Bacillus subtilis wild type, ΔymcA, (p)ppGpp0 and (p)ppGpp0 ΔymcA cells at late exponential and transition phase in LB (rows 1–185 of 743)

Whole-cell proteomes of Bacillus subtilis 168 were sampled in LB at 37 °C at late exponential phase (OD600 about 1) and about 100 min later at the transition into stationary phase. Four strains were compared: wild type, a deletion of ymcA, a (p)ppGpp0 strain unable to make the alarmones (p)ppGpp, and a double mutant combining both. YmcA, with YlbF and YaaT, forms the Y-complex, which directs the endonuclease RNase Y to specific RNAs. (p)ppGpp is the stringent-response signal that restrains ribosome synthesis when nutrients run short.

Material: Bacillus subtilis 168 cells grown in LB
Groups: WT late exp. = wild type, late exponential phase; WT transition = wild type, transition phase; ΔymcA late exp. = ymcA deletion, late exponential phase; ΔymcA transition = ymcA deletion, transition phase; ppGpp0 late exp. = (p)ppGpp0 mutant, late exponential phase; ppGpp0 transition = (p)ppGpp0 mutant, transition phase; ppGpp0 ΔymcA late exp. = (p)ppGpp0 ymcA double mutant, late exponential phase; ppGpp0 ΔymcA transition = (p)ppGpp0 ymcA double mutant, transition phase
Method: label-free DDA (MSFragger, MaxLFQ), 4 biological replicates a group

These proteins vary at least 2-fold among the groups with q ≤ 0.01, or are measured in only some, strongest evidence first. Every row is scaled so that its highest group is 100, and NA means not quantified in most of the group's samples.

gene,accession,name,WT late exp.,WT transition,ΔymcA late exp.,ΔymcA transition,ppGpp0 late exp.,ppGpp0 transition,ppGpp0 ΔymcA late exp.,ppGpp0 ΔymcA transition
yfkM,P80876,General stress protein 18,<1,6,3,26,4,100,2,36
katX,P94377,Catalase X,2,3,2,13,3,100,1,23
ydaG,P80238,General stress protein 26,2,9,3,33,7,100,2,34
rocD,P38021,Ornithine aminotransferase,6,100,2,52,4,25,2,3
rocF,P39138,Arginase,5,100,2,44,3,19,2,3
rocA,P39634,1-pyrroline-5-carboxylate dehydrogenase,10,100,4,35,8,22,3,5
rocG,P39633,Catabolic NAD-specific glutamate dehydrogenase RocG,6,100,2,23,5,17,2,3
katE,P42234,Catalase-2,3,5,6,37,7,100,3,69
spoVG,P28015,Putative septation protein SpoVG,29,100,6,17,18,19,3,3
gsiB,P26907,Glucose starvation-inducible protein B,7,89,7,45,16,100,2,16
ydaD,P80873,General stress protein 39,NA,2,2,22,3,100,NA,19
ydbD,P80878,Manganese catalase,NA,11,2,20,3,100,NA,16
yvyD,P28368,Ribosome hibernation promotion factor,3,53,5,51,6,100,3,46
murAA,P70965,UDP-N-acetylglucosamine 1-carboxyvinyltransferase 1,35,8,83,34,52,23,100,85
yxiE,P42297,Universal stress protein YxiE,5,64,17,72,13,83,7,100
ohrB,P80242,Organic hydroperoxide resistance protein OhrB,4,16,8,34,9,100,3,43
icd,P39126,Isocitrate dehydrogenase [NADP],39,100,9,54,20,48,5,13
oppA,P24141,Oligopeptide-binding protein OppA,22,100,6,24,8,15,5,5
putC,P94391,1-pyrroline-5-carboxylate dehydrogenase 2,5,100,6,11,4,11,4,4
yflT,P80241,General stress protein 17M,1,6,2,12,4,100,NA,14
purH,P12048,Bifunctional purine biosynthesis protein PurH,24,52,7,41,85,100,15,25
sucC,P80886,Succinate--CoA ligase [ADP-forming] subunit beta,36,100,11,67,27,86,7,22
mtnA,O31662,Methylthioribose-1-phosphate isomerase,58,100,8,24,6,8,4,NA
dltA,P39581,D-alanine--D-alanyl carrier protein ligase,52,7,86,26,46,22,100,72
hag,P02968,Flagellin,26,100,8,21,13,15,5,6
sucD,P80865,Succinate--CoA ligase [ADP-forming] subunit alpha,37,100,11,61,28,90,8,20
kbl,O31777,8-amino-7-oxononanoate synthase 1,10,100,14,100,11,49,5,29
yjcG,O31629,Putative phosphoesterase YjcG,21,100,10,30,14,24,6,7
citB,P09339,Aconitate hydratase A,43,100,13,78,27,65,8,30
ald,Q08352,Alanine dehydrogenase,41,100,19,90,22,58,7,29
dhaS,O34660,Putative aldehyde dehydrogenase DhaS,9,100,6,24,11,24,4,6
dhbC,P45744,Isochorismate synthase DhbC,21,100,4,24,15,18,6,9
gcvT,P54378,Aminomethyltransferase,22,100,13,63,11,31,7,12
citZ,P39120,Citrate synthase 2,26,100,12,75,25,58,8,27
gcvPB,P54377,Probable glycine dehydrogenase (decarboxylating) subunit 2,16,100,11,53,8,20,6,9
ndk,P31103,Nucleoside diphosphate kinase,34,100,13,39,27,61,10,21
yckB,P42400,Probable ABC transporter extracellular-binding protein YckB,19,10,100,69,25,19,96,92
yhdF,O07575,Uncharacterized oxidoreductase YhdF,3,10,2,22,4,100,NA,19
mdh,P49814,Malate dehydrogenase,38,100,10,52,22,46,8,16
argG,O34347,Argininosuccinate synthase,5,100,13,9,14,9,19,15
ydaP,P96591,Putative thiamine pyrophosphate-containing protein YdaP,5,18,7,27,12,100,5,38
ydhK,O05503,Uncharacterized protein YdhK,7,23,6,32,16,100,NA,50
pckA,P54418,Phosphoenolpyruvate carboxykinase (ATP),5,100,6,42,8,14,3,5
mtnK,O31663,Methylthioribose kinase,100,60,8,36,6,7,NA,NA
ctc,P14194,General stress protein Ctc,8,21,17,43,26,95,9,100
ytxH,P40780,Uncharacterized protein YtxH,22,78,16,67,24,100,10,34
yqiS,P54530,Probable phosphate butyryltransferase,10,69,22,77,23,100,14,90
yqiT,P54531,Leucine dehydrogenase,13,86,23,100,24,74,19,78
sigB,P06574,RNA polymerase sigma-B factor,10,18,11,37,21,100,9,58
fadE,O32176,Probable acyl-CoA dehydrogenase,6,67,17,74,11,24,NA,100
iolW,O32223,scyllo-inositol 2-dehydrogenase (NADP(+)) IolW,16,50,14,36,28,100,10,46
mntA,O34385,Manganese-binding lipoprotein MntA,14,100,10,9,22,19,NA,7
rnr,O32231,Ribonuclease R,11,11,9,37,9,100,7,61
mcsA,P37569,Protein-arginine kinase activator protein,13,20,21,48,21,100,17,66
feuA,P40409,Iron-uptake system-binding protein,22,100,10,35,21,34,9,26
purM,P12043,Phosphoribosylformylglycinamidine cyclo-ligase,25,56,10,57,87,100,NA,31
bfmBC,P54533,Dihydrolipoyl dehydrogenase,13,69,23,60,28,100,16,70
serA,P35136,D-3-phosphoglycerate dehydrogenase,90,100,12,19,18,17,NA,NA
acsA,P39062,Acetyl-coenzyme A synthetase,13,100,11,36,12,37,NA,10
yhxD,P40398,Uncharacterized oxidoreductase YhxD,3,15,NA,4,5,100,NA,NA
yxkC,P94356,Uncharacterized protein YxkC,98,100,25,18,23,15,14,13
gcvPA,P54376,Probable glycine dehydrogenase (decarboxylating) subunit 1,19,100,11,54,10,22,6,11
yfmT,O06478,Benzaldehyde dehydrogenase YfmT,34,100,8,18,9,14,NA,NA
ydaE,P96578,Probable D-lyxose ketol-isomerase,NA,NA,NA,13,3,100,NA,18
bfmBAA,P37940,2-oxoisovalerate dehydrogenase subunit alpha,15,75,21,71,30,100,20,76
trpB,P07600,Tryptophan synthase beta chain,NA,NA,6,100,NA,NA,10,7
yfhB,O31570,Uncharacterized isomerase YfhB,33,100,7,18,11,23,NA,NA
rbsD,P36946,D-ribose pyranase,11,39,18,89,40,100,21,64
argD,P36839,Acetylornithine aminotransferase,8,100,16,12,12,9,11,9
nadK2,O34934,NAD kinase 2,30,100,20,69,37,77,12,28
acoB,O34591,"Acetoin:2,6-dichlorophenolindophenol oxidoreductase subunit beta",NA,100,2,99,NA,10,NA,5
rpmE2,O34967,Large ribosomal subunit protein bL31B,20,46,12,35,26,100,12,35
lutC,O32259,Lactate utilization protein C,79,94,25,54,59,100,14,20
glvA,P54716,Maltose-6'-phosphate glucosidase,12,100,24,54,12,21,15,25
yjbC,O31601,Putative acetyltransferase YjbC,12,11,26,44,27,76,13,100
yerA,O34909,Putative adenine deaminase YerA,11,100,15,14,9,9,11,11
cheA,P29072,Chemotaxis protein CheA,49,100,22,30,21,16,14,14
sunI,O31989,Sublancin immunity protein SunI,35,100,15,17,21,12,8,NA
serC,P80862,Phosphoserine aminotransferase,68,100,17,32,24,30,NA,11
spoVS,P45693,Stage V sporulation protein S,43,100,21,94,47,74,13,20
glpX,Q03224,"Fructose-1,6-bisphosphatase class 2",34,100,21,71,43,72,13,56
buk,P54532,Probable butyrate kinase,11,60,15,51,21,100,9,58
lutA,O07020,Lactate utilization protein A,93,100,34,45,69,80,19,20
odhB,P16263,Dihydrolipoyllysine-residue succinyltransferase component of 2-oxoglutarate dehydrogenase complex,61,100,27,92,58,96,18,59
mcsB,P37570,Protein-arginine kinase,15,29,29,61,23,100,18,67
hom,P19582,Homoserine dehydrogenase,79,100,25,38,10,16,NA,NA
dps,P80879,General stress protein 20U,19,100,29,45,37,79,11,49
ytkA,P40768,Uncharacterized protein YtkA,7,100,6,14,8,11,NA,5
sdhA,P08065,Succinate dehydrogenase flavoprotein subunit,50,69,35,100,50,86,17,59
yccF,O34478,Uncharacterized protein YccF,43,18,97,50,51,35,100,81
groES,P28599,Co-chaperonin GroES,15,17,33,31,18,100,24,66
purA,P29726,Adenylosuccinate synthetase,45,53,21,45,99,100,28,44
yugU,O05243,UPF0047 protein YugU,NA,23,6,22,NA,100,NA,20
fadA,O32177,3-ketoacyl-CoA thiolase,8,73,14,88,NA,37,NA,100
thrC,P04990,Threonine synthase,70,100,19,36,10,14,NA,NA
lytB,Q02113,Amidase enhancer,42,100,12,20,27,32,NA,13
dhbB,P45743,Isochorismatase,16,100,8,21,14,13,7,12
lutB,O07021,Lactate utilization protein B,80,100,33,53,61,90,19,24
galT,P39575,Galactose-1-phosphate uridylyltransferase,16,38,19,44,23,100,11,56
tcdA,O32037,tRNA threonylcarbamoyladenosine dehydratase,34,19,77,90,40,33,90,100
odhA,P23129,2-oxoglutarate dehydrogenase E1 component,64,97,32,78,66,100,20,57
yjgD,O34681,Uncharacterized protein YjgD,4,18,NA,9,8,100,NA,14
groEL,P28598,Chaperonin GroEL,20,24,37,47,26,100,35,65
rbsB,P36949,Ribose import binding protein RbsB,18,60,26,93,49,100,27,77
rbsK,P36945,Ribokinase,15,42,34,77,47,100,27,92
tdh,O31776,L-threonine 3-dehydrogenase,15,92,12,100,20,67,NA,35
sdhB,P08066,Succinate dehydrogenase iron-sulfur subunit,50,63,30,100,42,92,19,59
speA,P21885,Arginine decarboxylase,28,16,72,59,40,29,100,81
bfmBB,P37942,Lipoamide acyltransferase component of branched-chain alpha-keto acid dehydrogenase complex,20,88,31,73,37,100,23,88
dhbA,P39071,"2,3-dihydro-2,3-dihydroxybenzoate dehydrogenase",18,100,NA,22,17,17,9,10
iolA,P42412,Malonate-semialdehyde dehydrogenase,39,100,18,22,30,28,13,14
dhbE,P40871,"2,3-dihydroxybenzoate-AMP ligase",14,100,7,15,14,14,NA,NA
rsbX,P17906,Phosphoserine phosphatase RsbX,11,21,13,33,20,100,9,68
iolH,P42418,Protein IolH,24,100,16,22,26,29,NA,13
gapB,O34425,Glyceraldehyde-3-phosphate dehydrogenase 2,7,63,14,100,16,40,5,44
ldh,P13714,L-lactate dehydrogenase,4,100,5,NA,NA,8,NA,NA
chdC,P39645,Coproheme decarboxylase,20,100,25,26,22,24,23,21
licH,P46320,Probable 6-phospho-beta-glucosidase,10,98,67,100,23,45,15,78
purE,P12044,N5-carboxyaminoimidazole ribonucleotide mutase,18,37,22,68,65,100,29,59
bdbA,P68569,SPbeta prophage-derived disulfide bond formation protein A,40,100,NA,5,9,11,NA,NA
purL,P12042,Phosphoribosylformylglycinamidine synthase subunit PurL,29,54,14,57,100,74,26,41
ylbA,O34743,Uncharacterized protein YlbA,20,100,11,26,18,39,NA,13
bfmBAB,P37941,2-oxoisovalerate dehydrogenase subunit beta,19,71,33,65,33,100,21,78
speE,P70998,Polyamine aminopropyltransferase,42,24,100,75,42,38,100,81
yhfI,O07607,Probable metallo-hydrolase YhfI,20,31,22,35,28,100,27,44
recA,P16971,Protein RecA,24,27,35,97,28,63,33,100
yhaH,O07516,Uncharacterized membrane protein YhaH,50,100,20,38,38,55,19,19
pyrG,P13242,CTP synthase,42,25,84,69,67,54,100,92
ykoM,O34949,Uncharacterized HTH-type transcriptional regulator YkoM,43,100,35,60,46,59,11,27
yfmJ,O34812,Putative NADP-dependent oxidoreductase YfmJ,26,100,26,44,26,44,20,24
hfq,O31796,RNA-binding protein Hfq,39,100,25,89,28,52,16,29
oxdC,O34714,Oxalate decarboxylase OxdC,10,34,NA,100,NA,NA,NA,NA
pyrB,P05654,Aspartate carbamoyltransferase catalytic subunit,78,24,81,40,100,53,90,72
dat,O07597,D-alanine aminotransferase,26,100,13,27,9,22,NA,NA
ywzC,O32280,UPF0741 protein YwzC,47,21,73,27,60,26,100,31
nrgB,Q07428,Nitrogen regulatory PII-like protein,15,61,74,63,NA,82,100,95
hmoB,P38049,Heme-degrading monooxygenase HmoB,36,100,27,43,35,64,22,25
yhxA,P33189,Uncharacterized aminotransferase YhxA,16,100,19,64,22,85,NA,33
phoP,P13792,Alkaline phosphatase synthesis transcriptional regulatory protein PhoP,28,100,24,64,20,49,16,24
bdhA,O34788,"(R,R)-butanediol dehydrogenase",32,100,27,79,31,56,23,83
yhfK,O07609,Uncharacterized sugar epimerase YhfK,25,37,28,50,30,100,30,60
cheY,P24072,Chemotaxis protein CheY,45,100,19,33,23,30,13,14
rbsA,P36947,Ribose import ATP-binding protein RbsA,21,51,42,96,61,96,33,100
bmrU,P39074,Putative lipid kinase BmrU,NA,NA,7,35,8,100,10,66
yitL,O06747,Uncharacterized protein YitL,31,28,81,70,32,27,100,85
uvrB,P37954,UvrABC system protein B,21,24,26,60,23,86,26,100
trhP1,O32034,tRNA hydroxylation protein P1,48,24,96,41,56,34,100,79
bipA,O07631,Large ribosomal subunit assembly factor BipA,49,29,100,74,48,34,92,87
glyA,P39148,Serine hydroxymethyltransferase,66,100,29,53,60,69,31,37
resD,P35163,Transcriptional regulatory protein ResD,24,100,21,29,20,23,20,21
qcrA,P46911,Menaquinol:cytochrome c reductase iron-sulfur subunit,18,100,10,30,22,72,NA,NA
flgG,P23446,Flagellar basal-body rod protein FlgG,59,100,19,33,21,17,NA,NA
yutJ,O32117,NADH dehydrogenase-like protein YutJ,100,83,42,47,85,79,29,31
pth,P37470,Peptidyl-tRNA hydrolase,29,22,27,73,30,100,30,61
fhuD,P37580,Iron(3+)-hydroxamate-binding protein FhuD,27,45,67,100,30,29,65,80
yjcH,O31630,Uncharacterized protein YjcH,30,100,16,37,22,36,NA,NA
yfmM,O34512,Uncharacterized ABC transporter ATP-binding protein YfmM,29,25,100,74,29,26,88,85
metQ,O32167,Methionine-binding lipoprotein MetQ,100,86,35,34,85,75,37,32
uvrA,O34863,UvrABC system protein A,22,24,31,60,28,65,27,100
ridA,P37552,2-iminobutanoate/2-iminopropanoate deaminase,68,100,25,39,70,83,28,24
trpA,P07601,Tryptophan synthase alpha chain,NA,NA,10,100,NA,NA,10,8
gtaB,Q05852,UTP--glucose-1-phosphate uridylyltransferase,26,38,39,74,32,100,38,95
mcpB,P39215,Methyl-accepting chemotaxis protein McpB,52,100,17,23,13,NA,NA,14
cysK,P37887,Cysteine synthase,51,100,27,41,40,41,19,20
purC,P12046,Phosphoribosylaminoimidazole-succinocarboxamide synthase,27,49,NA,71,89,100,20,35
speB,P70999,Agmatinase,33,15,100,46,47,28,82,60
trhO,O31457,tRNA uridine(34) hydroxylase,34,25,69,60,51,42,89,100
acoC,O31550,Dihydrolipoyllysine-residue acetyltransferase component of acetoin cleaving system,NA,100,NA,88,NA,11,NA,4
yokF,O32001,SPbeta prophage-derived endonuclease YokF,100,58,31,24,67,58,33,25
etfA,P94551,Electron transfer flavoprotein subunit alpha,28,91,28,91,43,61,23,100
metK,P54419,S-adenosylmethionine synthase,41,32,93,85,46,39,100,90
lipA,O32129,Lipoyl synthase,100,28,56,26,69,43,52,36
yvyF,P39807,Uncharacterized protein YvyF,58,100,NA,27,13,22,NA,NA
tasA,P54507,Major biofilm matrix component,28,100,NA,NA,9,15,NA,NA
fadB,P94549,Probable enoyl-CoA hydratase,27,82,31,81,32,63,25,100
ytxG,P40779,UPF0478 protein YtxG,35,81,41,75,40,100,21,64
ribH,P11998,"6,7-dimethyl-8-ribityllumazine synthase",46,100,29,66,40,54,26,27
yfhM,O31581,AB hydrolase superfamily protein YfhM,11,40,NA,49,12,100,NA,32
udk,O32033,Uridine kinase,47,28,87,63,58,48,100,84
motB,P28612,Motility protein B,44,100,NA,12,NA,NA,NA,NA
cheW,P39802,Chemotaxis protein CheW,48,100,14,25,21,NA,NA,NA
ydbJ,P96605,Uncharacterized ABC transporter ATP-binding protein YdbJ,37,25,100,78,31,29,96,82
purB,P12047,Adenylosuccinate lyase,29,40,37,60,100,85,60,83
nfrA1,P39605,FMN reductase (NADPH),25,32,59,86,52,74,68,100
htrB,Q9R9I1,Serine protease Do-like HtrB,25,46,42,92,29,65,52,100

The arginine and ornithine catabolic enzymes RocD, RocF, RocA and RocG, as well as succinyl-CoA ligase and aconitase, are highest in wild-type cells at transition and are weaker in every mutant. General stress proteins under sigma B control, including YfkM, YdaG, GsiB, KatE, KatX and OhrB, peak in the (p)ppGpp0 strain at transition. The ribosome hibernation factor YvyD rises at transition in all four strains, most strongly in the (p)ppGpp0 single mutant.